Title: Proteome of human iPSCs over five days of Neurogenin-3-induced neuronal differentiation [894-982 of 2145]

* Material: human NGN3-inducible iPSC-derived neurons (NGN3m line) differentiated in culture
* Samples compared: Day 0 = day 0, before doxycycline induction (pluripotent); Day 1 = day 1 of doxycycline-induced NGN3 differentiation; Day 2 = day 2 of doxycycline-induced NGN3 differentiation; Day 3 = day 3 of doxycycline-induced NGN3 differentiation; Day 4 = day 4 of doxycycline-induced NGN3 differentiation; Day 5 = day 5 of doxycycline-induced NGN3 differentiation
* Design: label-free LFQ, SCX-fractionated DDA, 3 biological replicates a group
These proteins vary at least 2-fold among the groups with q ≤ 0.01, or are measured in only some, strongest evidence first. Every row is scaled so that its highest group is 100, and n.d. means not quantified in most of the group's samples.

Ubiquitin-associated protein 2-like (UBAP2L) [Q14157]: Day 0 = 91, Day 1 = 100, Day 2 = 88, Day 3 = 72, Day 4 = 64, Day 5 = 41; MICOS complex subunit MIC27 (APOOL) [Q6UXV4]: Day 0 = 33, Day 1 = 41, Day 2 = 54, Day 3 = 62, Day 4 = 67, Day 5 = 100; Lysine-rich nucleolar protein 1 (KNOP1) [Q1ED39]: Day 0 = 100, Day 1 = 82, Day 2 = 49, Day 3 = 47, Day 4 = 37, Day 5 = 37; Ras-related protein Rab-3A (RAB3A) [P20336]: Day 0 = n.d., Day 1 = 37, Day 2 = 41, Day 3 = 36, Day 4 = 84, Day 5 = 100; Protocadherin Fat 3 (FAT3) [Q8TDW7]: Day 0 = 27, Day 1 = n.d., Day 2 = n.d., Day 3 = n.d., Day 4 = 38, Day 5 = 100; Delta(3,5)-Delta(2,4)-dienoyl-CoA isomerase, mitochondrial (ECH1) [Q13011]: Day 0 = 38, Day 1 = 43, Day 2 = 50, Day 3 = 46, Day 4 = 52, Day 5 = 100; Ubiquitin-conjugating enzyme E2 variant 2 (UBE2V2) [Q15819]: Day 0 = 71, Day 1 = 89, Day 2 = 100, Day 3 = 95, Day 4 = 75, Day 5 = 38; GTPase HRas (HRAS) [P01112]: Day 0 = 33, Day 1 = 25, Day 2 = 30, Day 3 = 42, Day 4 = 46, Day 5 = 100; Alanine aminotransferase 2 (GPT2) [Q8TD30]: Day 0 = 100, Day 1 = 76, Day 2 = 50, Day 3 = 45, Day 4 = 63, Day 5 = 97; Eukaryotic translation initiation factor 3 subunit G (EIF3G) [O75821]: Day 0 = 92, Day 1 = 99, Day 2 = 100, Day 3 = 84, Day 4 = 79, Day 5 = 39; Endophilin-B1 (SH3GLB1) [Q9Y371]: Day 0 = 35, Day 1 = 62, Day 2 = 83, Day 3 = 85, Day 4 = 85, Day 5 = 100; BolA-like protein 2 (BOLA2) [Q9H3K6]: Day 0 = 75, Day 1 = 100, Day 2 = 96, Day 3 = 67, Day 4 = 66, Day 5 = 39; Histone H2A type 1-C (H2AC6) [Q93077]: Day 0 = 33, Day 1 = 46, Day 2 = 56, Day 3 = 81, Day 4 = 69, Day 5 = 100; Phosphatidylinositol 4-kinase alpha (PI4KA) [P42356]: Day 0 = n.d., Day 1 = 26, Day 2 = 47, Day 3 = 100, Day 4 = 66, Day 5 = 83; Pleckstrin homology-like domain family B member 2 (PHLDB2) [Q86SQ0]: Day 0 = 36, Day 1 = 100, Day 2 = 86, Day 3 = 83, Day 4 = 69, Day 5 = 36.
TOM1-like protein 1 (TOM1L1) [O75674]: Day 0 = 100, Day 1 = 54, Day 2 = 36, Day 3 = 29, Day 4 = 23, Day 5 = n.d.; Adenosine deaminase (ADA) [P00813]: Day 0 = 55, Day 1 = 100, Day 2 = 89, Day 3 = 69, Day 4 = 43, Day 5 = 28; Surfeit locus protein 6 (SURF6) [O75683]: Day 0 = 100, Day 1 = 42, Day 2 = 30, Day 3 = 38, Day 4 = 40, Day 5 = 66; Baculoviral IAP repeat-containing protein 5 (BIRC5) [O15392]: Day 0 = 80, Day 1 = 94, Day 2 = 100, Day 3 = 85, Day 4 = 34, Day 5 = 39; Phosphatidylinositol-3,5-bisphosphate 3-phosphatase MTMR6 (MTMR6) [Q9Y217]: Day 0 = 29, Day 1 = 51, Day 2 = 57, Day 3 = 67, Day 4 = 100, Day 5 = 99; Transcription intermediary factor 1-alpha (TRIM24) [O15164]: Day 0 = 100, Day 1 = 48, Day 2 = 36, Day 3 = 41, Day 4 = 47, Day 5 = 40; Bleomycin hydrolase (BLMH) [Q13867]: Day 0 = 40, Day 1 = 60, Day 2 = 92, Day 3 = 100, Day 4 = 90, Day 5 = 58; 1-phosphatidylinositol 4,5-bisphosphate phosphodiesterase beta-4 (PLCB4) [Q15147]: Day 0 = 31, Day 1 = n.d., Day 2 = n.d., Day 3 = 29, Day 4 = 92, Day 5 = 100; Serine/threonine-protein phosphatase 4 regulatory subunit 2 (PPP4R2) [Q9NY27]: Day 0 = 90, Day 1 = 100, Day 2 = 90, Day 3 = 92, Day 4 = 76, Day 5 = 39; Dipeptidyl peptidase 1 (CTSC) [P53634]: Day 0 = 100, Day 1 = 100, Day 2 = 71, Day 3 = 47, Day 4 = 42, Day 5 = 46; Protein ARK2N (ARK2N) [Q96B23]: Day 0 = 70, Day 1 = 89, Day 2 = 100, Day 3 = 87, Day 4 = 69, Day 5 = 31; EF-hand domain-containing protein D2 (EFHD2) [Q96C19]: Day 0 = 96, Day 1 = 100, Day 2 = 83, Day 3 = 74, Day 4 = 48, Day 5 = 29; Protein Dr1 (DR1) [Q01658]: Day 0 = 34, Day 1 = 75, Day 2 = 89, Day 3 = 100, Day 4 = 75, Day 5 = 46; 2-oxoadipate dehydrogenase complex component E1 (DHTKD1) [Q96HY7]: Day 0 = 35, Day 1 = 19, Day 2 = 26, Day 3 = 52, Day 4 = 56, Day 5 = 100; Ubiquitin-conjugating enzyme E2 G1 (UBE2G1) [P62253]: Day 0 = 100, Day 1 = 65, Day 2 = 46, Day 3 = 43, Day 4 = 34, Day 5 = 37.
MOB kinase activator 1B (MOB1B/MOB1A) [Q7L9L4]: Day 0 = 72, Day 1 = 87, Day 2 = 100, Day 3 = 94, Day 4 = 86, Day 5 = 42; Ataxin-2 (ATXN2) [Q99700]: Day 0 = 100, Day 1 = 84, Day 2 = 58, Day 3 = 50, Day 4 = 61, Day 5 = 30; GA-binding protein alpha chain (GABPA) [Q06546]: Day 0 = 54, Day 1 = 88, Day 2 = 89, Day 3 = 100, Day 4 = 79, Day 5 = 37; Ribose-phosphate pyrophosphokinase 2 (PRPS2) [P11908]: Day 0 = 100, Day 1 = 70, Day 2 = 62, Day 3 = 42, Day 4 = 24, Day 5 = 29; Transaldolase (TALDO1) [P37837]: Day 0 = 73, Day 1 = 100, Day 2 = 88, Day 3 = 81, Day 4 = 65, Day 5 = 38; Cyclin-dependent kinase 1 (CDK1) [P06493]: Day 0 = 82, Day 1 = 100, Day 2 = 87, Day 3 = 82, Day 4 = 56, Day 5 = 43; Clathrin light chain B (CLTB) [P09497]: Day 0 = 31, Day 1 = 46, Day 2 = 91, Day 3 = 100, Day 4 = 95, Day 5 = 62; Cap-specific mRNA (nucleoside-2'-O-)-methyltransferase 1 (CMTR1) [Q8N1G2]: Day 0 = 35, Day 1 = 50, Day 2 = 63, Day 3 = 100, Day 4 = 58, Day 5 = 34; Zinc transporter ZIP10 (SLC39A10) [Q9ULF5]: Day 0 = 45, Day 1 = 40, Day 2 = 40, Day 3 = 40, Day 4 = 64, Day 5 = 100; Kanadaptin (SLC4A1AP) [Q9BWU0]: Day 0 = 60, Day 1 = 79, Day 2 = 83, Day 3 = 100, Day 4 = 70, Day 5 = 29; Nuclear ubiquitous casein and cyclin-dependent kinase substrate 1 (NUCKS1) [Q9H1E3]: Day 0 = 88, Day 1 = 58, Day 2 = 100, Day 3 = 37, Day 4 = 43, Day 5 = n.d.; Receptor-interacting serine/threonine-protein kinase 1 (RIPK1) [Q13546]: Day 0 = 100, Day 1 = 51, Day 2 = 37, Day 3 = 30, Day 4 = 32, Day 5 = n.d.; Condensin complex subunit 3 (NCAPG) [Q9BPX3]: Day 0 = 78, Day 1 = 100, Day 2 = 89, Day 3 = 77, Day 4 = 45, Day 5 = 41; Histone H3.3 (H3-3A/H3-5) [P84243]: Day 0 = 34, Day 1 = 52, Day 2 = 65, Day 3 = 84, Day 4 = 100, Day 5 = 73; Uridine-cytidine kinase 2 (UCK2) [Q9BZX2]: Day 0 = 100, Day 1 = 94, Day 2 = 64, Day 3 = 36, Day 4 = n.d., Day 5 = n.d..
Lysine-specific demethylase 4A (KDM4A) [O75164]: Day 0 = 100, Day 1 = 38, Day 2 = n.d., Day 3 = 37, Day 4 = 39, Day 5 = 26; Extended synaptotagmin-1 (ESYT1) [Q9BSJ8]: Day 0 = 64, Day 1 = 49, Day 2 = 40, Day 3 = 46, Day 4 = 54, Day 5 = 100; Zinc finger protein 292 (ZNF292) [O60281]: Day 0 = 36, Day 1 = 30, Day 2 = 35, Day 3 = 36, Day 4 = 49, Day 5 = 100; Dehydrogenase/reductase SDR family member 1 (DHRS1) [Q96LJ7]: Day 0 = 38, Day 1 = 24, Day 2 = n.d., Day 3 = n.d., Day 4 = 39, Day 5 = 100; Centromere protein H (CENPH) [Q9H3R5]: Day 0 = 100, Day 1 = 71, Day 2 = 63, Day 3 = 51, Day 4 = 38, Day 5 = 33; Solute carrier family 2, facilitated glucose transporter member 3 (SLC2A3) [P11169]: Day 0 = 100, Day 1 = 69, Day 2 = 45, Day 3 = 42, Day 4 = 34, Day 5 = 52; Midkine (MDK) [P21741]: Day 0 = n.d., Day 1 = 20, Day 2 = 32, Day 3 = 31, Day 4 = 100, Day 5 = 75; Ubiquitin-like FUBI-ribosomal protein eS30 fusion protein (FAU) [P62861]: Day 0 = 100, Day 1 = 92, Day 2 = 77, Day 3 = 58, Day 4 = 57, Day 5 = 36; DNA mismatch repair protein Mlh1 (MLH1) [P40692]: Day 0 = 100, Day 1 = 87, Day 2 = 84, Day 3 = 79, Day 4 = 66, Day 5 = 42; Thymocyte nuclear protein 1 (THYN1) [Q9P016]: Day 0 = 76, Day 1 = 100, Day 2 = 99, Day 3 = 96, Day 4 = 92, Day 5 = 39; Large ribosomal subunit protein eL38 (RPL38) [P63173]: Day 0 = 100, Day 1 = 76, Day 2 = 74, Day 3 = 68, Day 4 = 55, Day 5 = 41; Small ribosomal subunit protein eS25 (RPS25) [P62851]: Day 0 = 100, Day 1 = 78, Day 2 = 65, Day 3 = 52, Day 4 = 49, Day 5 = 32; Rho GTPase-activating protein 8 (ARHGAP8) [P85298]: Day 0 = 100, Day 1 = 76, Day 2 = 31, Day 3 = n.d., Day 4 = n.d., Day 5 = n.d.; Protein lin-28 homolog B (LIN28B) [Q6ZN17]: Day 0 = 57, Day 1 = 32, Day 2 = 39, Day 3 = 57, Day 4 = 78, Day 5 = 100; Mitogen-activated protein kinase 8 (MAPK8) [P45983]: Day 0 = 41, Day 1 = 46, Day 2 = 79, Day 3 = 81, Day 4 = 100, Day 5 = 90.
Inositol-3-phosphate synthase 1 (ISYNA1) [Q9NPH2]: Day 0 = 100, Day 1 = 51, Day 2 = 50, Day 3 = 42, Day 4 = 35, Day 5 = 35; Peroxiredoxin-1 (PRDX1) [Q06830]: Day 0 = 39, Day 1 = 71, Day 2 = 100, Day 3 = 76, Day 4 = 72, Day 5 = 52; LIM domain-containing protein 2 (LIMD2) [Q9BT23]: Day 0 = 32, Day 1 = 36, Day 2 = 53, Day 3 = 65, Day 4 = 100, Day 5 = 50; Proline-serine-threonine phosphatase-interacting protein 1 (PSTPIP1) [O43586]: Day 0 = n.d., Day 1 = n.d., Day 2 = 100, Day 3 = 44, Day 4 = 22, Day 5 = n.d.; Ras-related protein Rab-5B (RAB5B) [P61020]: Day 0 = 28, Day 1 = 56, Day 2 = 55, Day 3 = 80, Day 4 = 100, Day 5 = 69; Cytochrome c oxidase subunit 2 (MT-CO2) [P00403]: Day 0 = 64, Day 1 = 26, Day 2 = 20, Day 3 = 36, Day 4 = 23, Day 5 = 100; Laminin subunit alpha-5 (LAMA5) [O15230]: Day 0 = n.d., Day 1 = n.d., Day 2 = 25, Day 3 = 31, Day 4 = 40, Day 5 = 100; GDP-mannose 4,6 dehydratase (GMDS) [O60547]: Day 0 = 93, Day 1 = 100, Day 2 = 66, Day 3 = 51, Day 4 = 43, Day 5 = 39; NAC-alpha domain-containing protein 1 (NACAD) [O15069]: Day 0 = n.d., Day 1 = n.d., Day 2 = n.d., Day 3 = n.d., Day 4 = 30, Day 5 = 100; Eukaryotic translation initiation factor 4 gamma 1 (EIF4G1) [Q04637]: Day 0 = 100, Day 1 = 93, Day 2 = 73, Day 3 = 68, Day 4 = 62, Day 5 = 45; Nucleoredoxin (NXN) [Q6DKJ4]: Day 0 = 38, Day 1 = 50, Day 2 = 72, Day 3 = 100, Day 4 = 82, Day 5 = 65; Gamma-soluble NSF attachment protein (NAPG) [Q99747]: Day 0 = 43, Day 1 = 55, Day 2 = 88, Day 3 = 87, Day 4 = 100, Day 5 = 88; POU domain, class 3, transcription factor 2 (POU3F2) [P20265]: Day 0 = n.d., Day 1 = n.d., Day 2 = 27, Day 3 = 52, Day 4 = 100, Day 5 = 62; AP-1 complex subunit mu-1 (AP1M1) [Q9BXS5]: Day 0 = 38, Day 1 = 49, Day 2 = 63, Day 3 = 79, Day 4 = 100, Day 5 = 63; 2-hydroxyacyl-CoA lyase 2 (ILVBL) [A1L0T0]: Day 0 = n.d., Day 1 = 30, Day 2 = 32, Day 3 = 45, Day 4 = 49, Day 5 = 100.
Rho guanine nucleotide exchange factor 16 (ARHGEF16) [Q5VV41]: Day 0 = 100, Day 1 = 66, Day 2 = 45, Day 3 = 35, Day 4 = 24, Day 5 = n.d.; Catenin beta-1 (CTNNB1) [P35222]: Day 0 = 79, Day 1 = 73, Day 2 = 44, Day 3 = 44, Day 4 = 51, Day 5 = 100; NADH dehydrogenase [ubiquinone] iron-sulfur protein 3, mitochondrial (NDUFS3) [O75489]: Day 0 = 42, Day 1 = 32, Day 2 = 35, Day 3 = 42, Day 4 = 51, Day 5 = 100; Nuclear receptor coactivator 5 (NCOA5) [Q9HCD5]: Day 0 = 62, Day 1 = 45, Day 2 = 40, Day 3 = 57, Day 4 = 68, Day 5 = 100; Sequestosome-1 (SQSTM1) [Q13501]: Day 0 = 100, Day 1 = 23, Day 2 = 21, Day 3 = 24, Day 4 = 26, Day 5 = 34; [Pyruvate dehydrogenase [acetyl-transferring]]-phosphatase 1, mitochondrial (PDP1) [Q9P0J1]: Day 0 = 40, Day 1 = 35, Day 2 = 40, Day 3 = 34, Day 4 = 64, Day 5 = 100; Proliferation-associated protein 2G4 (PA2G4) [Q9UQ80]: Day 0 = 69, Day 1 = 91, Day 2 = 100, Day 3 = 89, Day 4 = 71, Day 5 = 42; RNA-binding protein NOB1 (NOB1) [Q9ULX3]: Day 0 = 100, Day 1 = 86, Day 2 = 68, Day 3 = 45, Day 4 = 41, Day 5 = 36; Zinc finger E-box-binding homeobox 1 (ZEB1) [P37275]: Day 0 = n.d., Day 1 = n.d., Day 2 = 36, Day 3 = 88, Day 4 = 100, Day 5 = 63; Aurora kinase B (AURKB) [Q96GD4]: Day 0 = 91, Day 1 = 100, Day 2 = 85, Day 3 = 68, Day 4 = 29, Day 5 = 31; 60S ribosomal export protein NMD3 (NMD3) [Q96D46]: Day 0 = 76, Day 1 = 100, Day 2 = 100, Day 3 = 68, Day 4 = 62, Day 5 = 43; Protein argonaute-2 (AGO2) [Q9UKV8]: Day 0 = 100, Day 1 = 57, Day 2 = 27, Day 3 = 37, Day 4 = 43, Day 5 = 60; Succinate--CoA ligase [ADP-forming] subunit beta, mitochondrial (SUCLA2) [Q9P2R7]: Day 0 = 45, Day 1 = 47, Day 2 = 56, Day 3 = 69, Day 4 = 78, Day 5 = 100; NADH dehydrogenase [ubiquinone] iron-sulfur protein 2, mitochondrial (NDUFS2) [O75306]: Day 0 = 28, Day 1 = 59, Day 2 = 61, Day 3 = 53, Day 4 = 82, Day 5 = 100.